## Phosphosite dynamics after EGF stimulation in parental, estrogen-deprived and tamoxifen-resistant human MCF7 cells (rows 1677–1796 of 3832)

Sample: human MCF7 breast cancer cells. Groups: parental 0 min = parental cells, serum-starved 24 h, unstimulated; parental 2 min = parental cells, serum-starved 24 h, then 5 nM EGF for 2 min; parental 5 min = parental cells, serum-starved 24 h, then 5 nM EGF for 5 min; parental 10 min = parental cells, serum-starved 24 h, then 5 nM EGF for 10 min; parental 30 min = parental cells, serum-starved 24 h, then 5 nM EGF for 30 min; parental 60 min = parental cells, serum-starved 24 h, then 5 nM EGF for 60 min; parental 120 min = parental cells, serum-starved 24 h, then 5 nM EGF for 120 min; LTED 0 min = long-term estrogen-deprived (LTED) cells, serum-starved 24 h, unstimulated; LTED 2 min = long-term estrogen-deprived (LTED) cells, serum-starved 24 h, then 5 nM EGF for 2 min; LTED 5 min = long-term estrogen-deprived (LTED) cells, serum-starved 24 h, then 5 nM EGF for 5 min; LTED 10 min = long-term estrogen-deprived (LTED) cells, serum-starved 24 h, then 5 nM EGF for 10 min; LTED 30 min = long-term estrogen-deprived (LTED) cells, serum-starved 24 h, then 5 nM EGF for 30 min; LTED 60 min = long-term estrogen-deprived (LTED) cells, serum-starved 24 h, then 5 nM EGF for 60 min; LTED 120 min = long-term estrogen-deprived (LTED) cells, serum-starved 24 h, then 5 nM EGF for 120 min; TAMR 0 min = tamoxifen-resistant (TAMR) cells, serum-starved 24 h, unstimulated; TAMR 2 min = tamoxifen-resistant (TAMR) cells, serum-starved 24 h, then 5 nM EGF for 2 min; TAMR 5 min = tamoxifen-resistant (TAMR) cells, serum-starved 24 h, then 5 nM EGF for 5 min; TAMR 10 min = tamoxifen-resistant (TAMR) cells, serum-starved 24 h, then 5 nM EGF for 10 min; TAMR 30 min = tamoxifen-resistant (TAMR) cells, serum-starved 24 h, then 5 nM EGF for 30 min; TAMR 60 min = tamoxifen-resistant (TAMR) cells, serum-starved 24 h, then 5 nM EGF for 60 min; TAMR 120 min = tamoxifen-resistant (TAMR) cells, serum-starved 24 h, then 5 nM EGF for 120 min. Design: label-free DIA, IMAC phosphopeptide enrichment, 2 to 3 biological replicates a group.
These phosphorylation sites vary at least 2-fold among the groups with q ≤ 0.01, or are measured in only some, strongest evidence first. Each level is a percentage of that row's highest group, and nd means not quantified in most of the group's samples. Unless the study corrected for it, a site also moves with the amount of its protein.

symbol,site,accession,name,parental 0 min,parental 2 min,parental 5 min,parental 10 min,parental 30 min,parental 60 min,parental 120 min,LTED 0 min,LTED 2 min,LTED 5 min,LTED 10 min,LTED 30 min,LTED 60 min,LTED 120 min,TAMR 0 min,TAMR 2 min,TAMR 5 min,TAMR 10 min,TAMR 30 min,TAMR 60 min,TAMR 120 min
PPP1R3D,S46,O95685,Protein phosphatase 1 regulatory subunit 3D,23,20,34,37,26,26,26,61,69,84,100,67,79,64,15,19,41,40,26,25,27
SMCR8,S417,Q8TEV9,Guanine nucleotide exchange protein SMCR8,31,32,39,55,43,38,36,41,34,51,68,63,62,48,84,61,71,100,95,88,82
LSR,S464,Q86X29,Lipolysis-stimulated lipoprotein receptor,83,94,62,62,89,84,100,89,69,45,61,79,70,82,63,21,10,34,51,50,64
ITPR3,S1832,Q14573,"Inositol 1,4,5-trisphosphate-gated calcium channel ITPR3",38,27,18,32,27,29,34,29,24,30,29,27,21,34,100,92,77,74,98,86,95
TJP3,S591,O95049,Tight junction protein ZO-3,82,88,76,100,98,97,54,33,32,25,13,27,15,15,26,14,18,21,29,35,33
SP100,S18,P23497,Nuclear autoantigen Sp-100,80,87,82,90,100,85,91,nd,nd,nd,nd,nd,nd,nd,26,31,14,12,14,11,12
HELLS,S503,Q9NRZ9,Lymphoid-specific helicase,85,56,100,92,91,61,88,59,83,92,100,46,51,nd,17,7,26,14,11,10,19
ATG2B,S886,Q96BY7,Autophagy-related protein 2 homolog B,32,31,49,74,41,34,35,36,34,63,100,73,66,45,41,46,66,69,63,53,37
ATXN7L2,S575,Q5T6C5,Ataxin-7-like protein 2,67,68,70,59,74,64,68,32,29,30,25,34,31,36,100,82,83,85,90,97,80
EXOSC7,S177,Q15024,Exosome complex component RRP42,38,39,36,27,40,37,43,71,65,79,80,74,96,100,79,64,58,71,100,79,81
TRIM3,S437,O75382,Tripartite motif-containing protein 3,69,72,69,61,81,78,100,56,60,52,54,56,56,54,28,26,36,32,36,23,28
CLTC,T394,Q00610,Clathrin heavy chain 1,95,90,89,86,79,100,85,42,35,33,44,38,35,38,26,29,35,19,27,28,36
ATAD2,S327,Q6PL18,ATPase family AAA domain-containing protein 2,44,50,50,52,64,82,95,60,61,59,70,68,77,100,39,33,34,38,39,43,45
CSPP1,S920,Q1MSJ5,Centrosome and spindle pole-associated protein 1,85,47,64,73,91,100,68,80,95,75,65,32,77,77,19,10,20,nd,20,nd,22
MBD3,S85,O95983,Methyl-CpG-binding domain protein 3,19,29,40,75,80,45,36,22,23,30,62,76,56,51,26,49,60,83,100,77,44
PALS1,S84,Q8N3R9,Protein PALS1,3,4,nd,4,19,12,11,31,42,11,22,29,10,3,46,100,90,55,75,67,70
WASHC2A,S284,Q641Q2,WASH complex subunit 2A,nd,nd,18,nd,14,nd,nd,22,nd,53,72,67,34,27,nd,47,44,84,100,83,42
CEP170B,S1179,Q9Y4F5,Centrosomal protein of 170 kDa protein B,nd,nd,4,nd,3,4,nd,37,68,100,38,68,65,38,8,83,13,18,11,8,6
SRRM2,S2272,Q9UQ35,Serine/arginine repetitive matrix protein 2,27,23,64,64,21,25,26,18,19,53,64,30,21,16,20,40,92,100,41,21,19
CRACR2A,S473,Q9BSW2,EF-hand calcium-binding domain-containing protein 4B,64,63,54,51,40,54,49,nd,nd,nd,nd,nd,8,nd,93,73,100,70,45,41,33
CGN,S137,Q9P2M7,Cingulin,25,52,51,22,16,17,17,88,97,87,83,72,81,86,91,44,82,98,99,100,69
DIP2B,S100,Q9P265,Disco-interacting protein 2 homolog B,27,34,32,35,37,33,30,84,84,85,91,94,100,99,28,30,31,26,30,28,30
NECTIN1,S422,Q15223,Nectin-1,91,100,86,89,97,96,100,43,48,38,42,40,39,43,32,31,30,23,25,23,27
CPAP,S260,Q9HC77,Centrosomal P4.1-associated protein,81,67,97,92,62,100,99,71,67,65,61,67,65,71,nd,nd,nd,nd,nd,11,nd
MDC1,T1800,Q14676,Mediator of DNA damage checkpoint protein 1,25,17,nd,16,24,18,16,16,nd,8,20,23,14,24,100,78,84,94,51,66,41
RALBP1,S62,Q15311,RalA-binding protein 1,91,83,63,83,100,73,80,27,21,22,21,25,27,23,66,41,47,7,13,13,14
PLEKHA3,S211,Q9HB20,Pleckstrin homology domain-containing family A member 3,nd,nd,6,8,6,nd,nd,6,nd,8,10,nd,11,nd,56,94,100,70,68,67,46
MYCBP2,S3505,O75592,E3 ubiquitin-protein ligase MYCBP2,30,42,98,100,65,41,50,24,30,76,70,48,43,42,28,51,93,91,87,66,47
KIF14,S1200,Q15058,Kinesin-like protein KIF14,36,42,52,54,53,55,48,84,77,74,90,100,94,74,15,33,46,35,35,39,30
RAF1,S29,P04049,RAF proto-oncogene serine/threonine-protein kinase,nd,nd,100,86,15,11,nd,nd,45,84,97,62,62,23,nd,61,59,50,nd,nd,nd
MAP3K8,S141,P41279,Mitogen-activated protein kinase kinase kinase 8,23,19,23,30,24,26,24,30,37,29,34,40,28,39,100,88,78,85,83,96,93
MIS18BP1,S1104,Q6P0N0,Mis18-binding protein 1,37,36,37,21,37,38,36,82,100,71,86,85,89,97,23,29,22,24,30,29,26
VRK3,S59,Q8IV63,Serine/threonine-protein kinase VRK3,80,75,72,64,87,87,100,89,81,80,77,83,83,91,28,27,24,28,28,33,28
PPP1R12C,S407,Q9BZL4,Protein phosphatase 1 regulatory subunit 12C,nd,nd,31,47,14,nd,nd,13,38,100,48,74,38,18,30,47,60,83,37,23,17
PRKAB1,S108,Q9Y478,5'-AMP-activated protein kinase subunit beta-1,25,40,36,24,30,24,25,60,60,60,54,58,50,63,81,100,90,78,82,81,68
BAZ1B,S1342,Q9UIG0,Tyrosine-protein kinase BAZ1B,100,91,85,86,90,94,99,69,67,62,62,65,72,69,39,36,43,36,40,42,49
IQGAP1,S330,P46940,Ras GTPase-activating-like protein IQGAP1,25,28,22,21,21,24,19,80,93,94,84,92,92,100,53,38,45,44,51,46,44
LRRFIP1,S766,Q32MZ4,Leucine-rich repeat flightless-interacting protein 1,nd,nd,18,26,22,nd,nd,nd,nd,16,72,71,59,16,nd,53,68,97,100,70,nd
ZNF362,S410,Q5T0B9,Zinc finger protein 362,nd,15,5,7,18,18,6,89,42,100,69,nd,60,55,12,12,21,12,11,nd,9
TBC1D4,S341,O60343,TBC1 domain family member 4,28,30,46,47,29,36,33,25,26,40,43,35,36,29,62,70,79,100,86,87,76
TGOLN2,S298,O43493,Trans-Golgi network integral membrane protein 2,67,30,43,73,63,50,48,nd,nd,7,4,3,nd,nd,71,100,48,74,34,72,72
CNKSR3,S383,Q6P9H4,Connector enhancer of kinase suppressor of ras 3,96,95,100,88,83,96,95,24,nd,nd,nd,26,21,15,34,nd,22,15,34,36,42
CTNNB1,S191,P35222,Catenin beta-1,28,30,30,29,31,32,29,96,84,89,76,84,82,100,63,61,54,57,54,61,62
EIF4B,S16,P23588,Eukaryotic translation initiation factor 4B,nd,nd,nd,50,nd,10,14,15,nd,nd,60,44,23,nd,nd,70,100,97,nd,nd,26
PRR5,S240,P85299,Proline-rich protein 5,33,26,27,27,nd,25,nd,nd,22,nd,nd,22,21,18,88,100,80,63,75,72,67
SMARCA4,S695,P51532,SWI/SNF-related matrix-associated actin-dependent regulator of chromatin subfamily A member 4,53,55,53,52,60,55,59,34,34,35,31,37,39,41,98,87,69,82,76,100,90
PLEKHA6,S808,Q9Y2H5,Pleckstrin homology domain-containing family A member 6,28,50,60,37,33,36,35,59,94,100,65,81,68,55,25,62,75,40,35,33,35
TOP2A,S1374,P11388,DNA topoisomerase 2-alpha,22,14,20,22,17,17,14,30,25,26,25,22,37,28,45,100,77,46,33,36,27
PRRC2C,T2673,Q9Y520,Protein PRRC2C,100,92,84,70,77,83,82,82,84,70,62,49,66,69,18,11,20,18,21,19,29
MAP4K3,S398,Q8IVH8,Mitogen-activated protein kinase kinase kinase kinase 3,81,99,85,85,100,83,84,40,57,41,39,48,40,49,42,28,21,35,43,45,45
SHANK2,S475,Q9UPX8,SH3 and multiple ankyrin repeat domains protein 2,40,31,37,35,43,49,60,92,86,100,77,85,91,99,nd,16,33,45,57,44,70
PFDN4,S125,Q9NQP4,Prefoldin subunit 4,100,93,86,82,83,88,83,38,43,35,33,34,39,50,42,26,26,29,30,31,38
PPP2R5D,S573,Q14738,Serine/threonine-protein phosphatase 2A 56 kDa regulatory subunit delta isoform,29,28,25,29,27,26,32,26,26,30,33,30,26,27,35,76,100,62,50,35,37
EEF2K,S18,O00418,Eukaryotic elongation factor 2 kinase,90,77,75,72,73,75,91,100,95,97,70,92,97,92,27,33,38,32,35,29,35
UTP14A,S434,Q9BVJ6,U3 small nucleolar RNA-associated protein 14 homolog A,22,35,66,100,51,30,31,22,nd,49,79,74,53,35,nd,89,83,100,92,61,29
MKI67,S1983,P46013,Proliferation marker protein Ki-67,12,14,37,45,24,11,7,4,17,30,53,30,26,4,21,20,68,100,85,48,13
NCL,T76,P19338,Nucleolin,7,7,7,5,7,22,9,50,59,48,99,54,58,49,58,100,43,38,39,32,26
TP53BP1,S1678,Q12888,TP53-binding protein 1,72,72,65,53,79,94,100,79,91,77,91,73,95,97,39,29,29,25,28,36,36
DHCR7,S14,Q9UBM7,7-dehydrocholesterol reductase,24,17,15,18,16,18,16,34,25,27,22,27,33,23,21,78,100,23,30,23,17
ANO8,S641,Q9HCE9,Anoctamin-8,nd,8,59,70,100,60,29,33,51,56,99,89,78,79,nd,37,77,54,65,64,63
CEP170B,S1114,Q9Y4F5,Centrosomal protein of 170 kDa protein B,16,18,31,11,15,13,38,88,100,91,93,87,95,96,9,15,20,28,11,nd,nd
CD2AP,S458,Q9Y5K6,CD2-associated protein,16,24,34,16,24,26,22,78,55,55,61,75,77,100,79,29,32,67,75,70,80
ADD1,S59,P35611,Alpha-adducin,nd,nd,nd,nd,9,nd,12,45,100,94,77,73,46,41,10,nd,19,19,16,11,23
ZDHHC8,S526,Q9ULC8,Palmitoyltransferase ZDHHC8,32,100,36,33,37,35,38,21,25,21,24,25,22,31,14,6,nd,10,13,12,nd
PPP2R5C,S497,Q13362,Serine/threonine-protein phosphatase 2A 56 kDa regulatory subunit gamma isoform,81,76,76,86,100,77,94,95,63,84,87,66,62,56,33,53,73,28,27,20,26
ARHGAP5,S1218,Q13017,Rho GTPase-activating protein 5,32,37,36,39,43,37,36,84,90,88,100,94,94,100,82,64,71,78,82,83,76
FASN,S2123,P49327,Fatty acid synthase,15,6,5,7,9,10,18,67,74,100,88,57,56,60,44,35,30,32,30,33,45
MYBBP1A,S1186,Q9BQG0,Myb-binding protein 1A,18,nd,21,25,45,51,26,15,15,12,17,29,42,36,29,32,36,44,84,100,79
WDR33,S7,Q9C0J8,pre-mRNA 3' end processing protein WDR33,72,42,64,67,75,100,59,16,17,39,61,45,66,65,8,5,29,6,6,13,3
ANKRD34A,T316,Q69YU3,Ankyrin repeat domain-containing protein 34A,27,22,23,22,16,19,15,5,nd,4,nd,nd,nd,4,28,53,100,26,33,25,22
PSMA4,S13,P25789,Proteasome subunit alpha type-4,83,88,100,80,60,76,86,74,65,83,82,71,62,73,23,22,40,34,29,nd,23
FUBP1,S140,Q96AE4,Far upstream element-binding protein 1,26,25,25,24,26,25,23,36,38,32,34,38,37,43,82,65,55,80,87,100,86
PLEKHA5,S855,Q9HAU0,Pleckstrin homology domain-containing family A member 5,88,86,78,67,64,95,82,81,97,93,100,81,80,100,37,20,28,38,30,39,41
HTT,S1199,P42858,Huntingtin,54,68,57,61,60,61,63,92,87,94,100,95,84,89,41,18,28,29,29,28,26
PITPNM1,S593,O00562,Membrane-associated phosphatidylinositol transfer protein 1,31,32,31,nd,34,31,29,41,38,33,nd,36,35,35,88,96,98,81,90,88,100
JMJD1C,S320,Q15652,Probable JmjC domain-containing histone demethylation protein 2C,8,nd,48,66,100,84,73,nd,nd,nd,29,nd,nd,nd,nd,23,16,nd,nd,12,nd
RB1,S780,P06400,Retinoblastoma-associated protein,64,51,56,100,57,65,66,30,51,62,31,25,20,20,25,20,36,50,13,8,16
RAPGEF1,S360,Q13905,Rap guanine nucleotide exchange factor 1,17,nd,nd,nd,30,nd,nd,78,69,65,85,95,100,62,58,73,90,66,94,78,92
OTUD5,S508,Q96G74,OTU domain-containing protein 5,88,75,78,100,82,76,75,54,49,53,33,54,43,46,25,41,26,26,29,21,34
PLEKHG2,T1257 and/or S1261,Q9H7P9,Pleckstrin homology domain-containing family G member 2,75,30,19,73,71,77,56,87,64,89,70,100,81,93,9,12,11,nd,nd,nd,nd
TCF3,S379,P15923,Transcription factor E2-alpha,89,86,100,89,78,79,72,20,25,32,36,32,22,17,9,10,11,17,11,7,11
MTFR2,S328,Q6P444,Mitochondrial fission regulator 2,50,45,48,39,49,36,45,100,87,82,72,77,73,82,25,40,35,21,14,20,22
MARVELD3,S156,Q96A59,MARVEL domain-containing protein 3,nd,8,8,7,5,6,7,nd,13,41,16,12,8,19,10,100,92,54,29,29,30
SAP30L,T104,Q9HAJ7,Histone deacetylase complex subunit SAP30L,100,55,51,54,46,55,56,47,81,47,15,7,20,23,96,49,35,43,13,25,46
SETD5,S591,Q9C0A6,Histone-lysine N-methyltransferase SETD5,nd,nd,34,58,13,nd,nd,nd,nd,88,100,42,26,nd,nd,78,72,86,41,25,13
WDR44,S582,Q5JSH3,WD repeat-containing protein 44,13,nd,nd,nd,nd,nd,nd,79,nd,96,nd,64,100,87,nd,7,nd,nd,nd,nd,nd
SEC62,T375,Q99442,Translocation protein SEC62,63,76,80,69,66,73,73,39,38,30,22,31,21,15,72,81,72,100,72,70,96
OSBPL8,S305,Q9BZF1,Oxysterol-binding protein-related protein 8,38,48,44,46,43,35,34,70,92,88,100,95,92,86,53,78,81,77,95,72,61
LSM14B,S165,Q9BX40,Protein LSM14 homolog B,62,66,100,90,40,65,59,44,44,37,39,33,35,45,nd,28,nd,7,9,nd,nd
BCLAF1,S578,Q9NYF8,Bcl-2-associated transcription factor 1,9,12,15,15,14,48,9,7,43,44,38,51,34,57,53,47,54,98,82,100,47
UBN2,S13,Q6ZU65,Ubinuclein-2,100,80,67,78,91,80,86,57,44,45,50,49,42,62,45,34,21,31,28,37,41
PCDHGC3,S780,Q9UN70,Protocadherin gamma-C3,87,91,79,100,96,73,98,51,47,37,50,55,52,57,23,13,21,13,30,27,39
MARCKS,S77,P29966,Myristoylated alanine-rich C-kinase substrate,34,20,48,37,35,32,nd,100,99,88,nd,nd,84,86,nd,8,7,10,15,nd,nd
SLC12A2,S940,P55011,Solute carrier family 12 member 2,22,20,17,22,16,22,24,42,37,38,32,40,36,42,67,67,100,89,85,98,95
SRCIN1,Y396,Q9C0H9,SRC kinase signaling inhibitor 1,63,55,44,54,58,51,79,68,58,75,48,100,52,58,nd,20,nd,nd,nd,15,18
CDC42EP4,S322,Q9H3Q1,Cdc42 effector protein 4,71,80,83,98,98,78,83,56,67,66,76,81,66,58,42,14,16,100,38,49,42
NF1,S2543,P21359,Neurofibromin,21,24,18,17,20,18,17,28,19,20,17,19,22,25,46,100,81,38,32,24,19
STK39,S371,Q9UEW8,STE20/SPS1-related proline-alanine-rich protein kinase,74,86,100,83,71,81,75,2,nd,69,10,nd,nd,nd,11,80,10,67,18,8,70
UBE2T,S184,Q9NPD8,Ubiquitin-conjugating enzyme E2 T,86,71,81,97,94,88,100,33,25,40,55,28,32,32,40,64,66,59,38,38,34
ASAP3,S286,Q8TDY4,"Arf-GAP with SH3 domain, ANK repeat and PH domain-containing protein 3",11,42,9,34,43,10,51,25,7,7,7,8,6,11,60,52,100,71,71,67,71
MICALL1,S578,Q8N3F8,MICAL-like protein 1,100,97,90,78,79,97,83,52,72,55,62,65,61,59,43,11,11,38,39,45,46
CHD9,S654,Q3L8U1,Chromodomain-helicase-DNA-binding protein 9,39,35,56,34,37,54,57,23,nd,14,13,29,24,13,89,96,87,69,88,86,100
PPP1R11,S77,O60927,E3 ubiquitin-protein ligase PPP1R11,44,26,24,40,41,26,53,100,49,81,46,80,48,39,23,14,21,27,20,22,21
ZNF462,S350,Q96JM2,Zinc finger protein 462,100,76,83,93,28,100,85,nd,nd,nd,nd,nd,nd,nd,12,35,37,37,48,52,15
SPEN,S1268,Q96T58,Msx2-interacting protein,17,17,22,36,48,38,29,35,31,35,49,62,62,49,20,36,43,52,89,100,67
MCM4,S326,P33991,DNA replication licensing factor MCM4,29,29,24,25,26,23,29,24,24,21,22,26,25,17,76,68,74,95,73,100,91
MICAL3,S977,Q7RTP6,[F-actin]-monooxygenase MICAL3,100,86,69,82,91,94,98,66,53,48,41,46,50,62,94,50,36,55,64,67,80
ATN1,S661,P54259,Atrophin-1,25,29,31,18,24,27,29,17,nd,11,15,16,18,18,67,51,55,77,59,64,100
ROCK1,T1180,Q13464,Rho-associated protein kinase 1,40,28,30,40,56,42,38,35,100,36,54,73,61,79,23,nd,16,16,6,13,21
SRSF3,S5,P84103,Serine/arginine-rich splicing factor 3,37,35,27,33,32,31,33,46,44,39,49,52,52,43,100,55,58,87,80,87,80
DOCK6,S1343,Q96HP0,Dedicator of cytokinesis protein 6,27,nd,12,8,16,14,9,55,100,47,15,49,45,78,6,nd,nd,nd,nd,nd,nd
EHD4,S459,Q9H223,EH domain-containing protein 4,31,26,25,17,18,21,27,89,99,95,91,100,88,94,28,36,35,23,24,24,22
HNRNPC,S113,P07910,Heterogeneous nuclear ribonucleoproteins C1/C2,11,9,nd,38,nd,10,nd,nd,13,56,40,50,nd,nd,nd,nd,69,100,32,nd,nd
SLC15A4,S4,Q8N697,Solute carrier family 15 member 4,70,93,75,87,90,100,73,17,18,17,18,18,20,13,46,27,38,34,33,34,20
C1orf198,S37,Q9H425,Uncharacterized protein C1orf198,51,62,85,100,62,52,57,31,63,55,70,45,56,66,nd,26,nd,10,15,14,18
CTTNBP2NL,S568,Q9P2B4,CTTNBP2 N-terminal-like protein,97,100,68,61,83,84,84,60,68,46,31,42,41,64,25,8,nd,14,14,20,20
IRX5,S185,P78411,Iroquois-class homeodomain protein IRX-5,73,57,63,69,77,76,73,95,98,98,83,99,97,100,34,35,49,35,38,36,43
BRCA1,S1280,P38398,Breast cancer type 1 susceptibility protein,56,20,43,54,52,70,71,74,68,60,53,100,63,84,nd,8,nd,nd,nd,nd,nd
RBBP7,S354,Q16576,Histone-binding protein RBBP7,49,26,nd,nd,nd,30,nd,88,60,73,49,71,100,75,6,nd,11,nd,nd,nd,nd
IMPDH2,S416,P12268,Inosine-5'-monophosphate dehydrogenase 2,80,56,64,61,66,68,72,41,35,37,31,33,32,43,100,69,57,80,86,93,91